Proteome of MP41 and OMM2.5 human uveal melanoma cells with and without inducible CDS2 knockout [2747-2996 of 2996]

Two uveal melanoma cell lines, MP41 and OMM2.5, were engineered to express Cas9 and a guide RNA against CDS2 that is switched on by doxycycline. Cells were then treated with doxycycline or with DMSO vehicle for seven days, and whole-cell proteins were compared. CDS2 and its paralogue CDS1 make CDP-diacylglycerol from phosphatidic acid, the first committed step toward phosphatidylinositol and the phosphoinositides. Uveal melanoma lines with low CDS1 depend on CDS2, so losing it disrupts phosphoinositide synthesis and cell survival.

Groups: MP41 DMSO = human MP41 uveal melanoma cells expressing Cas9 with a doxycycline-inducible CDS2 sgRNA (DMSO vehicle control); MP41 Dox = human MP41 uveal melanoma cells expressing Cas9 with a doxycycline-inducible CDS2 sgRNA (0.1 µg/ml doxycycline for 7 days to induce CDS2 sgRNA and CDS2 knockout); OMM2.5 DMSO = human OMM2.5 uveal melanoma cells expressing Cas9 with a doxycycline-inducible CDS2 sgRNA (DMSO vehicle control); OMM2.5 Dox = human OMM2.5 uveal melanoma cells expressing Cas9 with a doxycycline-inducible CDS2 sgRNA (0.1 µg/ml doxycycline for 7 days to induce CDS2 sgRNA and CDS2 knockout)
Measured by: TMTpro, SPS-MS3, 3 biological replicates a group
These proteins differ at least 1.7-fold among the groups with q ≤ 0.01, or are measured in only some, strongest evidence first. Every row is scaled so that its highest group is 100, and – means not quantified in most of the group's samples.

| Symbol | Description | MP41 DMSO | MP41 Dox | OMM2.5 DMSO | OMM2.5 Dox |
| --- | --- | --- | --- | --- | --- |
| GRB2 | Growth factor receptor-bound protein 2 | 60 | 48 | 100 | 68 |
| MAN2C1 | Alpha-mannosidase 2C1 | 46 | 62 | 81 | 100 |
| CLIC1 | Chloride intracellular channel protein 1 | 59 | 57 | 89 | 100 |
| FAM161A | Protein FAM161A | 100 | 96 | 66 | 40 |
| NHLRC3 | NHL repeat-containing protein 3 | 45 | 58 | 56 | 100 |
| GLRX3 | Glutaredoxin-3 | 100 | 86 | 62 | 54 |
| ARAP1 | Arf-GAP with Rho-GAP domain, ANK repeat and PH domain-containing protein 1 | 100 | 78 | 71 | 57 |
| CPEB4 | Cytoplasmic polyadenylation element-binding protein 4 | 100 | 90 | 77 | 54 |
| SESN2 | Sestrin-2 | 50 | 66 | 56 | 100 |
| ANP32E | Acidic leucine-rich nuclear phosphoprotein 32 family member E | 97 | 100 | 51 | 58 |
| NUDT3 | Diphosphoinositol polyphosphate phosphohydrolase 1 | 100 | 93 | 63 | 54 |
| NSFL1C | NSFL1 cofactor p47 | 100 | 83 | 68 | 55 |
| SLC16A1 | Monocarboxylate transporter 1 | 69 | 57 | 100 | 71 |
| NCSTN | Nicastrin | 44 | 64 | 73 | 100 |
| ZBTB24 | Zinc finger and BTB domain-containing protein 24 | 100 | 96 | 78 | 54 |
| NTPCR | Cancer-related nucleoside-triphosphatase | 58 | 60 | 100 | 95 |
| WAC | WW domain-containing adapter protein with coiled-coil | 100 | 94 | 73 | 56 |
| ATAD2B | ATPase family AAA domain-containing protein 2B | 99 | 100 | 76 | 49 |
| DPM1 | Dolichol-phosphate mannosyltransferase subunit 1 | 55 | 66 | 66 | 100 |
| RRS1 | Ribosome biogenesis regulatory protein homolog | 56 | 66 | 73 | 100 |
| FRMD8 | FERM domain-containing protein 8 | 61 | 55 | 75 | 100 |
| TVP23B | Golgi apparatus membrane protein TVP23 homolog B | 56 | 51 | 71 | 100 |
| PRKAA1 | 5'-AMP-activated protein kinase catalytic subunit alpha-1 | 100 | 98 | 54 | 66 |
| KDM5C | Lysine-specific demethylase 5C | 89 | 83 | 100 | 57 |
| ZBTB14 | Zinc finger and BTB domain-containing protein 14 | 100 | 85 | 75 | 55 |
| APH1A | Gamma-secretase subunit APH-1A | 58 | 58 | 59 | 100 |
| C2CD3 | C2 domain-containing protein 3 | 100 | 84 | 52 | 63 |
| LRRC8A | Volume-regulated anion channel subunit LRRC8A | 56 | 54 | 100 | 88 |
| PVR | Poliovirus receptor | 50 | 58 | 82 | 100 |
| H2AC11 | Histone H2A type 1 | 100 | 98 | 55 | 61 |
| PRKACB | cAMP-dependent protein kinase catalytic subunit beta | 100 | 91 | 58 | 50 |
| ARFGAP3 | ADP-ribosylation factor GTPase-activating protein 3 | 81 | 100 | 53 | 65 |
| PYM1 | Partner of Y14 and mago | 55 | 61 | 82 | 100 |
| CHKB | Choline/ethanolamine kinase | 55 | 61 | 88 | 100 |
| FOXO1 | Forkhead box protein O1 | 100 | 86 | 60 | 50 |
| GPI | Glucose-6-phosphate isomerase | 74 | 52 | 100 | 64 |
| ZER1 | Protein zer-1 homolog | 64 | 50 | 100 | 95 |
| COP1 | E3 ubiquitin-protein ligase COP1 | 100 | 91 | 70 | 55 |
| UBE2I | SUMO-conjugating enzyme UBC9 | 100 | 71 | 72 | 55 |
| PEDS1 | Plasmanylethanolamine desaturase 1 | 95 | 100 | 40 | 45 |
| NOA1 | Nitric oxide-associated protein 1 | 60 | 57 | 100 | 90 |
| TFAP2A | Transcription factor AP-2-alpha | 88 | 100 | 47 | 53 |
| SEC24D | Protein transport protein Sec24D | 67 | 84 | 56 | 100 |
| AKT2 | RAC-beta serine/threonine-protein kinase | 100 | 89 | 60 | 56 |
| EZH2 | Histone-lysine N-methyltransferase EZH2 | 100 | 84 | 84 | 56 |
| RAB1A | Ras-related protein Rab-1A | 85 | 100 | 56 | 92 |
| NT5DC1 | 5'-nucleotidase domain-containing protein 1 | 100 | 88 | 64 | 56 |
| SIK3 | Serine/threonine-protein kinase SIK3 | 60 | 57 | 100 | 93 |
| SPRYD7 | SPRY domain-containing protein 7 | 91 | 100 | 57 | 80 |
| MTMR10 | Myotubularin-related protein 10 | 100 | 100 | 71 | 56 |
| RPUSD4 | Pseudouridylate synthase RPUSD4, mitochondrial | 68 | 55 | 100 | 88 |
| FIRRM | FIGNL1-interacting regulator of recombination and mitosis | 89 | 92 | 100 | 50 |
| TP53I3 | Quinone oxidoreductase PIG3 | 51 | 55 | 100 | 89 |
| UBAC2 | Ubiquitin-associated domain-containing protein 2 | 85 | 67 | 100 | 57 |
| RPL26L1 | Ribosomal protein uL24-like | 53 | 60 | 67 | 100 |
| TUT1 | Speckle targeted PIP5K1A-regulated poly(A) polymerase | 100 | 98 | 82 | 54 |
| HEXA | Beta-hexosaminidase subunit alpha | 75 | 100 | 50 | 73 |
| LAS1L | Ribosomal biogenesis protein LAS1L | 58 | 54 | 97 | 100 |
| STARD3NL | STARD3 N-terminal-like protein | 56 | 62 | 80 | 100 |
| ZNF384 | Zinc finger protein 384 | 96 | 100 | 66 | 52 |
| ACSS2 | Acetyl-coenzyme A synthetase, cytoplasmic | 57 | 100 | 58 | 89 |
| DLAT | Dihydrolipoyllysine-residue acetyltransferase component of pyruvate dehydrogenase complex, mitochondrial | 56 | 55 | 80 | 100 |
| FTH1 | Ferritin heavy chain | 100 | 82 | 55 | 44 |
| ACTR1B | Beta-centractin | 89 | 100 | 57 | 61 |
| TNS2 | Tensin-2 | 58 | 49 | 100 | 57 |
| POLR3G | DNA-directed RNA polymerase III subunit RPC7 | 100 | 72 | 74 | 57 |
| YAE1 | Protein YAE1 homolog | 59 | 53 | 95 | 100 |
| H1-2 | Histone H1.2 | 82 | 100 | 81 | 50 |
| NT5E | 5'-nucleotidase | 42 | 53 | 94 | 100 |
| DNASE2 | Deoxyribonuclease-2-alpha | 58 | 79 | 53 | 100 |
| TBC1D25 | TBC1 domain family member 25 | 56 | 61 | 75 | 100 |
| HDAC9 | Histone deacetylase 9 | 71 | 56 | 61 | 100 |
| XRCC4 | DNA repair protein XRCC4 | 61 | 57 | 100 | 92 |
| NIT2 | Omega-amidase NIT2 | 44 | 54 | 68 | 100 |
| RAB12 | Ras-related protein Rab-12 | 100 | 92 | 70 | 57 |
| SIRT5 | NAD-dependent protein deacylase sirtuin-5, mitochondrial | 55 | 51 | 85 | 100 |
| STX2 | Syntaxin-2 | 84 | 100 | 55 | 62 |
| PCTP | Phosphatidylcholine transfer protein | 99 | 100 | 53 | 67 |
| NIPSNAP1 | Protein NipSnap homolog 1 | 46 | 43 | 53 | 100 |
| PTMA | Prothymosin alpha | 84 | 73 | 100 | 57 |
| CTSH | Pro-cathepsin H | 87 | 100 | 58 | 70 |
| MYL6 | Myosin light polypeptide 6 | 82 | 100 | 54 | 66 |
| BORCS7 | BLOC-1-related complex subunit 7 | 55 | 61 | 56 | 100 |
| USP37 | Ubiquitin carboxyl-terminal hydrolase 37 | 55 | 50 | 100 | 46 |
| PDAP1 | 28 kDa heat- and acid-stable phosphoprotein | 55 | 55 | 100 | 96 |
| MAD2L2 | Mitotic spindle assembly checkpoint protein MAD2B | 100 | 92 | 72 | 51 |
| TTC38 | Tetratricopeptide repeat protein 38 | 53 | 49 | 100 | 76 |
| CIRBP | Cold-inducible RNA-binding protein | 84 | 100 | 50 | 66 |
| CDIPT | CDP-diacylglycerol--inositol 3-phosphatidyltransferase | 65 | 54 | 95 | 100 |
| CCDC92 | Coiled-coil domain-containing protein 92 | 48 | 59 | 85 | 100 |
| LMAN2L | VIP36-like protein | 58 | 65 | 79 | 100 |
| PHAF1 | Phagosome assembly factor 1 | 52 | 55 | 86 | 100 |
| YIPF4 | Protein YIPF4 | 53 | 67 | 69 | 100 |
| NME1 | Nucleoside diphosphate kinase A | 73 | 49 | 100 | 62 |
| ACSL3 | Fatty acid CoA ligase Acsl3 | 68 | 100 | 55 | 87 |
| PAGR1 | PAXIP1-associated glutamate-rich protein 1 | 62 | 49 | 100 | 76 |
| SSR1 | Translocon-associated protein subunit alpha | 95 | 100 | 55 | 72 |
| CROT | Peroxisomal carnitine O-octanoyltransferase | 100 | 75 | 61 | 52 |
| PHC1 | Polyhomeotic-like protein 1 | 93 | 100 | 71 | 56 |
| STX11 | Syntaxin-11 | 78 | 100 | 49 | 95 |
| MFSD1 | Lysosomal dipeptide transporter MFSD1 | 100 | 99 | 55 | 60 |
| MMAB | Corrinoid adenosyltransferase MMAB | 73 | 100 | 53 | 94 |
| FGFR1OP2 | FGFR1 oncogene partner 2 | 100 | 91 | 69 | 53 |
| MAN2B2 | Epididymis-specific alpha-mannosidase | 76 | 97 | 54 | 100 |
| FAM76B | Protein FAM76B | 57 | 55 | 100 | 94 |
| SSBP1 | Single-stranded DNA-binding protein, mitochondrial | 55 | 59 | 74 | 100 |
| TCEAL1 | Transcription elongation factor A protein-like 1 | 47 | 49 | 83 | 100 |
| ABCC10 | ATP-binding cassette sub-family C member 10 | 55 | 64 | 62 | 100 |
| NGRN | Neugrin | 57 | 57 | 100 | 89 |
| WWP2 | NEDD4-like E3 ubiquitin-protein ligase WWP2 | 100 | 61 | 100 | 42 |
| RNF114 | E3 ubiquitin-protein ligase RNF114 | 100 | 97 | 51 | 48 |
| DHODH | Dihydroorotate dehydrogenase (quinone), mitochondrial | 52 | 56 | 70 | 100 |
| DEGS1 | Sphingolipid delta(4)-desaturase DES1 | 66 | 53 | 100 | 97 |
| MGAT2 | Alpha-1,6-mannosyl-glycoprotein 2-beta-N-acetylglucosaminyltransferase | 57 | 62 | 77 | 100 |
| FIS1 | Mitochondrial fission 1 protein | 54 | 54 | 100 | 83 |
| KMT5A | N-lysine methyltransferase KMT5A | 76 | 100 | 95 | 57 |
| CASKIN2 | Caskin-2 | 61 | 57 | 100 | 63 |
| CDC7 | Cell division cycle 7-related protein kinase | 88 | 86 | 100 | 56 |
| ATP13A1 | Endoplasmic reticulum transmembrane helix translocase | 60 | 53 | 98 | 100 |
| TACO1 | Translational activator of cytochrome c oxidase 1 | 58 | 54 | 100 | 96 |
| TAF1C | TATA box-binding protein-associated factor RNA polymerase I subunit C | 86 | 100 | 56 | 49 |
| REXO2 | Oligoribonuclease, mitochondrial | 54 | 57 | 73 | 100 |
| AQR | RNA helicase aquarius | 100 | 94 | 70 | 57 |
| NDUFV2 | NADH dehydrogenase [ubiquinone] flavoprotein 2, mitochondrial | 52 | 52 | 86 | 100 |
| NARF | Nuclear prelamin A recognition factor | 74 | 68 | 100 | 56 |
| ATXN3 | Ataxin-3 | 57 | 63 | 100 | 99 |
| SLC35F6 | Solute carrier family 35 member F6 | 54 | 64 | 58 | 100 |
| NUDT5 | ADP-sugar pyrophosphatase | 57 | 53 | 97 | 100 |
| C1GALT1C1 | C1GALT1-specific chaperone 1 | 59 | 57 | 87 | 100 |
| MINDY2 | Ubiquitin carboxyl-terminal hydrolase MINDY-2 | 89 | 100 | 57 | 60 |
| USE1 | Vesicle transport protein USE1 | 52 | 57 | 78 | 100 |
| POLD2 | DNA polymerase delta subunit 2 | 90 | 90 | 100 | 55 |
| FOSL2 | Fos-related antigen 2 | 74 | 100 | 45 | 99 |
| TMEM41B | Transmembrane protein 41B | 63 | 71 | 49 | 100 |
| NDUFA7 | NADH dehydrogenase [ubiquinone] 1 alpha subcomplex subunit 7 | 52 | 50 | 80 | 100 |
| USP6NL | USP6 N-terminal-like protein | 96 | 100 | 92 | 50 |
| CBX3 | Chromobox protein homolog 3 | 100 | 90 | 64 | 55 |
| DLGAP4 | Disks large-associated protein 4 | 56 | 56 | 77 | 100 |
| PASK | PAS domain-containing serine/threonine-protein kinase | 70 | 54 | 100 | 45 |
| BOD1 | Biorientation of chromosomes in cell division protein 1 | 88 | 100 | 50 | 62 |
| TMEM97 | Sigma intracellular receptor 2 | 83 | 100 | 55 | 51 |
| FMO4 | Dimethylaniline monooxygenase [N-oxide-forming] 4 | 100 | 90 | 46 | 46 |
| TMEM106B | Transmembrane protein 106B | 58 | 72 | 66 | 100 |
| HSPG2 | Basement membrane-specific heparan sulfate proteoglycan core protein | 98 | 100 | 45 | 55 |
| MFSD12 | Major facilitator superfamily domain-containing protein 12 | 51 | 57 | 43 | 100 |
| TMEM268 | Transmembrane protein 268 | 89 | 100 | 52 | 66 |
| BLOC1S1 | Biogenesis of lysosome-related organelles complex 1 subunit 1 | 56 | 56 | 100 | 89 |
| RAB5A | Ras-related protein Rab-5A | 56 | 68 | 67 | 100 |
| SHARPIN | Sharpin | 46 | 54 | 93 | 100 |
| CLTA | Clathrin light chain A | 56 | 56 | 100 | 96 |
| HSBP1 | Heat shock factor-binding protein 1 | 100 | 99 | 87 | 55 |
| SORT1 | Sortilin | 92 | 100 | 62 | 57 |
| YWHAZ | 14-3-3 protein zeta/delta | 53 | 52 | 94 | 100 |
| LYRM9 | LYR motif-containing protein 9 | 55 | 69 | 67 | 100 |
| DTD1 | D-aminoacyl-tRNA deacylase 1 | 53 | 56 | 85 | 100 |
| ZBTB41 | Zinc finger and BTB domain-containing protein 41 | 54 | 57 | 100 | 92 |
| ANKRD49 | Ankyrin repeat domain-containing protein 49 | 50 | 55 | 100 | 93 |
| TTLL4 | Tubulin monoglutamylase TTLL4 | 75 | 58 | 100 | 95 |
| CCDC61 | Centrosomal protein CCDC61 | 91 | 100 | 52 | 58 |
| UBE2F | NEDD8-conjugating enzyme UBE2F | 55 | 60 | 86 | 100 |
| POLR1G | DNA-directed RNA polymerase I subunit RPA34 | 58 | 57 | 78 | 100 |
| CCDC124 | Coiled-coil domain-containing protein 124 | 56 | 58 | 100 | 97 |
| TBC1D8 | TBC1 domain family member 8 | 62 | 57 | 100 | 78 |
| UBXN7 | UBX domain-containing protein 7 | 92 | 100 | 73 | 53 |
| CTBP1 | C-terminal-binding protein 1 | 47 | 59 | 100 | 99 |
| DPH5 | Diphthine methyl ester synthase | 84 | 100 | 49 | 56 |
| ADPGK | ADP-dependent glucokinase | 57 | 71 | 73 | 100 |
| NRGN | Neurogranin | 70 | 79 | 100 | 53 |
| GCLM | Glutamate--cysteine ligase regulatory subunit | 65 | 58 | 63 | 100 |
| ALX1 | ALX homeobox protein 1 | 59 | 45 | 100 | 69 |
| BDH2 | Dehydrogenase/reductase SDR family member 6 | 84 | 100 | 57 | 55 |
| ENO1 | Alpha-enolase | 100 | 91 | 58 | 57 |
| NDUFS2 | NADH dehydrogenase [ubiquinone] iron-sulfur protein 2, mitochondrial | 50 | 54 | 67 | 100 |
| ZBTB17 | Zinc finger and BTB domain-containing protein 17 | 100 | 72 | 75 | 45 |
| CHMP1B | Charged multivesicular body protein 1b | 44 | 52 | 91 | 100 |
| HSD17B8 | (3R)-3-hydroxyacyl-CoA dehydrogenase | 56 | 54 | 84 | 100 |
| VAMP7 | Vesicle-associated membrane protein 7 | 88 | 100 | 56 | 66 |
| RNF25 | E3 ubiquitin-protein ligase RNF25 | 50 | 66 | 100 | 71 |
| RFWD3 | E3 ubiquitin-protein ligase RFWD3 | 85 | 69 | 100 | 52 |
| HMGB1 | High mobility group protein B1 | 92 | 100 | 56 | 65 |
| NEFH | Neurofilament heavy polypeptide | 100 | 83 | 56 | 54 |
| TMEM168 | Transmembrane protein 168 | 50 | 53 | 85 | 100 |
| GEN1 | Flap endonuclease GEN homolog 1 | 61 | 51 | 100 | 57 |
| MCC | Colorectal mutant cancer protein | 57 | 59 | 83 | 100 |
| MIEF2 | Mitochondrial dynamics protein MID49 | 100 | 76 | 64 | 56 |
| SARAF | Store-operated calcium entry-associated regulatory factor | 66 | 100 | 48 | 69 |
| SH3BP5 | SH3 domain-binding protein 5 | 100 | 87 | 51 | 65 |
| PPP1R16A | Protein phosphatase 1 regulatory subunit 16A | 54 | 54 | 72 | 100 |
| JMY | Junction-mediating and -regulatory protein | 79 | 100 | 55 | 66 |
| TMEM160 | Transmembrane protein 160 | 100 | 75 | 48 | 93 |
| TTC3 | E3 ubiquitin-protein ligase TTC3 | 100 | 92 | 51 | 60 |
| SHTN1 | Shootin-1 | 100 | 82 | 47 | 54 |
| ILK | Scaffold protein ILK | 100 | 98 | 67 | 58 |
| FIBP | Acidic fibroblast growth factor intracellular-binding protein | 100 | 93 | 71 | 56 |
| WDR37 | WD repeat-containing protein 37 | 56 | 63 | 91 | 100 |
| MSN | Moesin | 57 | 61 | 100 | 97 |
| TMEM222 | Transmembrane protein 222 | 90 | 100 | 50 | 88 |
| IVD | Isovaleryl-CoA dehydrogenase, mitochondrial | 58 | 65 | 71 | 100 |
| SERINC5 | Serine incorporator 5 | 53 | 78 | 83 | 100 |
| MYDGF | Myeloid-derived growth factor | 87 | 100 | 51 | 91 |
| STXBP6 | Syntaxin-binding protein 6 | 100 | 91 | 64 | 53 |
| TSEN54 | tRNA-splicing endonuclease subunit Sen54 | 85 | 55 | 100 | 90 |
| SLC30A1 | Proton-coupled zinc antiporter SLC30A1 | 53 | 66 | 64 | 100 |
| SH3TC2 | SH3 domain and tetratricopeptide repeat-containing protein 2 | 91 | 100 | 48 | 53 |
| SLC37A4 | Glucose-6-phosphate exchanger SLC37A4 | 62 | 55 | 88 | 100 |
| CBR1 | Carbonyl reductase [NADPH] 1 | 54 | 61 | 99 | 100 |
| HEBP2 | Heme-binding protein 2 | 89 | 100 | 48 | 53 |
| CAPRIN1 | Caprin-1 | 100 | 85 | 78 | 56 |
| TPBGL | Trophoblast glycoprotein-like | 50 | 87 | 70 | 100 |
| TRAPPC14 | Trafficking protein particle complex subunit 14 | 56 | 73 | 89 | 100 |
| KCTD12 | BTB/POZ domain-containing protein KCTD12 | 100 | 93 | 54 | 66 |
| ALG2 | Alpha-1,3/1,6-mannosyltransferase ALG2 | 56 | 67 | 59 | 100 |
| MAPK12 | Mitogen-activated protein kinase 12 | 100 | 100 | 55 | 57 |
| TIMM9 | Mitochondrial import inner membrane translocase subunit Tim9 | 55 | 59 | 75 | 100 |
| PEBP1 | Phosphatidylethanolamine-binding protein 1 | 88 | 100 | 54 | 63 |
| APC2 | Adenomatous polyposis coli protein 2 | 51 | 56 | 90 | 100 |
| RMDN3 | Regulator of microtubule dynamics protein 3 | 100 | 92 | 57 | 64 |
| PRKAB1 | 5'-AMP-activated protein kinase subunit beta-1 | 95 | 100 | 56 | 63 |
| ZSCAN21 | Zinc finger and SCAN domain-containing protein 21 | 53 | 61 | 73 | 100 |
| KXD1 | KxDL motif-containing protein 1 | 53 | 71 | 81 | 100 |
| CRYL1 | Lambda-crystallin homolog | 87 | 100 | 54 | 75 |
| CEP104 | Centrosomal protein of 104 kDa | 100 | 90 | 52 | 76 |
| DGUOK | Deoxyguanosine kinase, mitochondrial | 74 | 72 | 56 | 100 |
| INO80C | INO80 complex subunit C | 99 | 100 | 51 | 66 |
| KDM4B | Lysine-specific demethylase 4B | 100 | 95 | 93 | 57 |
| LZTR1 | Leucine-zipper-like transcriptional regulator 1 | 88 | 100 | 55 | 76 |
| MTBP | Mdm2-binding protein | 81 | 82 | 100 | 54 |
| CRADD | Death domain-containing protein CRADD | 100 | 81 | 53 | 50 |
| NDUFS6 | NADH dehydrogenase [ubiquinone] iron-sulfur protein 6, mitochondrial | 69 | 55 | 80 | 100 |
| EME1 | Structure-specific endonuclease subunit EME1 | 60 | 57 | 100 | 68 |
| NDUFB8 | NADH dehydrogenase [ubiquinone] 1 beta subcomplex subunit 8, mitochondrial | 65 | 57 | 69 | 100 |
| TMEM14C | Transmembrane protein 14C | 52 | 59 | 64 | 100 |
| HNRNPA1 | Heterogeneous nuclear ribonucleoprotein A1 | 100 | 94 | 50 | 60 |
| SAR1A | Small COPII coat GTPase SAR1A | 56 | 72 | 65 | 100 |
| ANK2 | Ankyrin-2 | 78 | 100 | 56 | 69 |
| SMIM7 | Small integral membrane protein 7 | 55 | 76 | 58 | 100 |
| MON1A | Vacuolar fusion protein MON1 homolog A | 58 | 52 | 89 | 100 |
| L3MBTL2 | Lethal(3)malignant brain tumor-like protein 2 | 87 | 100 | 83 | 54 |
| ENO3 | Beta-enolase | 69 | 51 | 100 | 70 |
| SET | Protein SET | 57 | 60 | 88 | 100 |
| SEC61A1 | Protein transport protein Sec61 subunit alpha isoform 1 | 86 | 100 | 55 | 92 |
| ALPK1 | Alpha-protein kinase 1 | 71 | 51 | 100 | 63 |
| CHURC1 | Protein Churchill | 68 | 58 | 100 | 73 |
| WDR53 | WD repeat-containing protein 53 | 65 | 55 | 100 | 79 |
| BRD3 | Bromodomain-containing protein 3 | 77 | 72 | 100 | 54 |
| RAP2B | Ras-related protein Rap-2b | 69 | 66 | 57 | 100 |
| FXN | Frataxin, mitochondrial | 67 | 57 | 99 | 100 |
| ZFYVE27 | Protrudin | 100 | 69 | 56 | 65 |
| CMC2 | COX assembly mitochondrial protein 2 homolog | 73 | 63 | 55 | 100 |
| TAB2 | TGF-beta-activated kinase 1 and MAP3K7-binding protein 2 | 95 | 100 | 79 | 56 |